Protein levels in pooled slow- and fast-twitch fibers from human vastus lateralis before and after 12 weeks of endurance training

Single fibers were dissected from freeze-dried vastus lateralis biopsies taken from healthy, untrained young men before and after 12 weeks of endurance training. Each fiber was typed by dot-blot for myosin heavy chain I (slow-twitch) or II (fast-twitch), then pooled by type for each biopsy and analysed by label-free proteomics. Slow fibers rely mainly on oxidative metabolism, while fast fibers rely more on glycolysis. Endurance training is expected to increase mitochondrial capacity.

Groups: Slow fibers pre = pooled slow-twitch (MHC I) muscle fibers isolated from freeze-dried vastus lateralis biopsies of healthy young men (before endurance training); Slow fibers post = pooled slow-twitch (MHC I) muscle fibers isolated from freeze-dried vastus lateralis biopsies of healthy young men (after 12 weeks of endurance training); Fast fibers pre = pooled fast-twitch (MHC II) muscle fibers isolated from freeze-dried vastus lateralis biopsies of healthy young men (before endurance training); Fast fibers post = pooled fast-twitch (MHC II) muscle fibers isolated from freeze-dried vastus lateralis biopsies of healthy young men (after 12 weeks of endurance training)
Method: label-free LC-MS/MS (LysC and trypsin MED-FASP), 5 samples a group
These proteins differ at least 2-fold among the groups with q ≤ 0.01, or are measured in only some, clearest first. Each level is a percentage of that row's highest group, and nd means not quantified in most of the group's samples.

| symbol | Slow fibers pre | Slow fibers post | Fast fibers pre | Fast fibers post |
| --- | --- | --- | --- | --- |
| TNNT1 | 100 | 75 | 1 | 1 |
| TPM3 | 100 | 90 | 1 | <1 |
| TNNI1 | 100 | 83 | <1 | <1 |
| TNNC1 | 100 | 70 | 1 | <1 |
| MYH7 | 100 | 89 | 3 | 2 |
| MYL3 | 100 | 89 | 2 | <1 |
| MYL6B | 100 | 70 | 2 | 2 |
| MYOZ2 | 100 | 79 | <1 | nd |
| CKB | 53 | 100 | 1 | 9 |
| DPYSL3 | 87 | 100 | 2 | 2 |
| ATP2A1 | 6 | 2 | 100 | 84 |
| MYL2 | 100 | 88 | 3 | 2 |
| PDLIM1 | 97 | 100 | nd | 2 |
| MYL5 | 100 | 92 | 3 | 3 |
| MYH2 | 4 | 3 | 100 | 87 |
| TNNT3 | 6 | 2 | 100 | 85 |
| MYBPC2 | 12 | 3 | 100 | 78 |
| NIBAN1 | nd | 5 | 100 | 85 |
| TNNI2 | 8 | 2 | 100 | 91 |
| TNNC2 | 10 | 3 | 100 | 93 |
| TPM4 | 100 | 81 | 4 | 7 |
| LDHB | 79 | 100 | 8 | 12 |
| MYL11 | 14 | 3 | 100 | 92 |
| CASQ2 | 81 | 100 | 13 | 9 |
| PPP3CB | 35 | 25 | 100 | 80 |
| SMTNL1 | 100 | 54 | 38 | 3 |
| IDI2 | 84 | 100 | 18 | 19 |
| ME2 | 97 | 100 | 16 | 22 |
| PGK1 | 40 | 33 | 100 | 91 |
| AK1 | 34 | 29 | 98 | 100 |
| MYL1 | 34 | 29 | 100 | 78 |
| PGM5 | 99 | 100 | 19 | 27 |
| CYB5R1 | 93 | 100 | 35 | 38 |
| ENO3 | 47 | 41 | 100 | 97 |
| PHKA1 | 30 | 37 | 98 | 100 |
| CES2 | 84 | 100 | 13 | 19 |
| TPM1 | 40 | 37 | 100 | 77 |
| MVP | 100 | 77 | 10 | nd |
| L3HYPDH | 100 | 42 | 13 | 16 |
| CACNB1 | 47 | 39 | 100 | 92 |
| PHKG1 | 32 | 35 | 80 | 100 |
| PDLIM7 | 33 | 25 | 100 | 72 |
| PHKB | 34 | 35 | 99 | 100 |
| SSR1 | nd | 9 | 98 | 100 |
| ASS1 | 86 | 100 | 13 | 14 |
| MYOM3 | 83 | 100 | 34 | 21 |
| DYNC1LI2 | 100 | 78 | 17 | 38 |
| SEPTIN9 | 14 | 15 | 50 | 100 |
| AKR1C3 | 100 | 93 | 25 | 19 |
| LDHA | 32 | 20 | 100 | 97 |
| ECHS1 | 78 | 100 | 39 | 69 |
| FUBP1 | 69 | 100 | 10 | 10 |
| GAPDH | 51 | 49 | 100 | 99 |
| HSPB6 | 91 | 100 | 36 | 40 |
| GPD1L | 84 | 100 | 36 | 49 |
| ACSS1 | 56 | 100 | 11 | 30 |
| CASQ1 | 49 | 45 | 100 | 98 |
| ALDOA | 61 | 49 | 100 | 95 |
| XIRP1 | 93 | 100 | 51 | 39 |
| CMBL | 51 | 31 | 100 | 74 |
| PFKM | 36 | 39 | 100 | 86 |
| PPP3R1 | 47 | 34 | 93 | 100 |
| CACNA1S | 48 | 44 | 100 | 77 |
| GMPR | 45 | 38 | 100 | 97 |
| PRR33 | 53 | 41 | 100 | 79 |
| RBM3 | 100 | 72 | 47 | 25 |
| HMGN2/HMGN3 | 100 | 45 | 25 | 22 |
| GPD1 | 34 | 32 | 100 | 93 |
| ECH1 | 84 | 100 | 34 | 56 |
| AKR1C1 | 87 | 100 | 42 | 32 |
| GPD2 | 30 | 26 | 100 | 91 |
| CARNS1 | 28 | 41 | 86 | 100 |
| MCU | 96 | 100 | 42 | 54 |
| TRDN | 44 | 34 | 100 | 86 |
| PFN2 | 100 | 81 | 56 | 35 |
| JPH1 | 53 | 43 | 100 | 85 |
| PYGM | 47 | 48 | 100 | 95 |
| TIMM13 | 63 | 100 | 37 | 47 |
| TAF15 | 50 | 100 | nd | 18 |
| RYR2 | 63 | 42 | 95 | 100 |
| SUOX | 75 | 100 | 40 | 37 |
| MDH1 | 92 | 100 | 48 | 61 |
| FABP3 | 78 | 100 | 49 | 47 |
| PKM | 48 | 49 | 89 | 100 |
| DNPH1 | 62 | 49 | 92 | 100 |
| CAP1 | 58 | 100 | 26 | 31 |
| FHOD1 | 57 | 49 | 100 | 83 |
| EEA1 | 100 | 83 | 29 | 22 |
| PTPN11 | 87 | 100 | 30 | 51 |
| PPP1R3A | 49 | 53 | 78 | 100 |
| ECI2 | 83 | 100 | 35 | 51 |
| ETFB | 70 | 100 | 38 | 53 |
| MPC2 | 71 | 100 | 38 | 45 |
| TPPP3 | 100 | 39 | 29 | 34 |
| COX7A2 | 58 | 100 | 35 | 79 |
| S100A4 | 43 | 36 | 100 | 68 |
| ANKRD2 | 98 | 100 | 52 | 39 |
| S100A13 | 38 | 32 | 76 | 100 |
| PPP3CA | 49 | 39 | 100 | 85 |
| HSDL2 | 84 | 100 | 42 | 60 |
| AKT2 | 39 | 41 | 65 | 100 |
| SLC16A3 | 35 | 30 | 100 | 86 |
| GPI | 48 | 45 | 88 | 100 |
| UNC45B | 30 | 36 | 79 | 100 |
| DCXR | 58 | 100 | 42 | 58 |
| EML2 | 100 | 80 | 31 | 33 |
| OSBPL1A | 61 | 40 | 100 | 68 |
| FBP2 | 42 | 44 | 99 | 100 |
| GATD3 | 73 | 100 | 43 | 77 |
| CRAT | 71 | 100 | 44 | 59 |
| PACSIN3 | 58 | 46 | 90 | 100 |
| BAG6 | 100 | 90 | 65 | 46 |
| BCKDHA | 56 | 100 | 37 | 61 |
| RAB1B | 48 | 50 | 98 | 100 |
| DDAH1 | 49 | 37 | 100 | 76 |
| MRPL12 | 41 | 100 | 55 | 64 |
| SMTNL2 | 63 | 42 | 100 | 72 |
| SLC25A20 | 68 | 100 | 43 | 62 |
| CPT1B | 75 | 100 | 44 | 52 |
| ALDH1L1 | 45 | 48 | 85 | 100 |
| CAVIN2 | 79 | 100 | 49 | 49 |
| PGM1 | 59 | 48 | 100 | 87 |
| NAMPT | 49 | 45 | 86 | 100 |
| BANF1 | 62 | 50 | 100 | 92 |
| COX6B1 | 58 | 100 | 44 | 63 |
| PPA2 | 76 | 100 | 46 | 67 |
| DECR1 | 62 | 100 | 41 | 62 |
| UBE2G1 | 69 | 42 | 100 | 70 |
| SUCLG2 | 71 | 100 | 40 | 60 |
| APEX1 | 100 | 69 | 39 | 56 |
| ALDH5A1 | 81 | 100 | 47 | 57 |
| NDUFB6 | 59 | 100 | 40 | 52 |
| HDHD5 | 69 | 100 | 44 | 58 |
| ETFA | 81 | 100 | 48 | 63 |
| ADPRS | 68 | 49 | 100 | 69 |
| FUS | 100 | 97 | 45 | 77 |
| PTGR1 | 44 | 61 | 77 | 100 |
| SUCLA2 | 67 | 100 | 42 | 70 |
| HADHA | 81 | 100 | 49 | 65 |
| CLPP | 47 | 45 | 49 | 100 |
| NT5C1A | 52 | 46 | 100 | 77 |
| TMLHE | 80 | 100 | 48 | 59 |
| NRAP | 100 | 96 | 62 | 49 |
| ATP5PB | 62 | 100 | 46 | 74 |
| CPT2 | 73 | 100 | 46 | 52 |
| CUTC | 57 | 49 | 77 | 100 |
| PHB2 | 79 | 100 | 49 | 69 |
| DNAJA3 | 50 | 79 | 73 | 100 |
| PCCB | 66 | 100 | 47 | 55 |
| GCSH | 73 | 100 | 48 | 68 |

Slow isoforms of the contractile machinery peak in the slow-fiber groups: troponins TNNT1, TNNI1 and TNNC1, MYH7 and the light chains MYL2 and MYL3. Fast isoforms peak in the fast-fiber groups: TNNT3, TNNI2, TNNC2, MYH2, MYBPC2 and the SERCA pump ATP2A1, as do the glycolytic enzymes PFKM and PGK1 and the glycogen phosphorylase PYGM. Several mitochondrial proteins, including ME2, MPC2 and COX6B1, are highest in slow fibers after training, and the protein Niban 1 was not detected in slow fibers before training. Each group comes from the same five men, so the pre- and post-training samples are paired by person.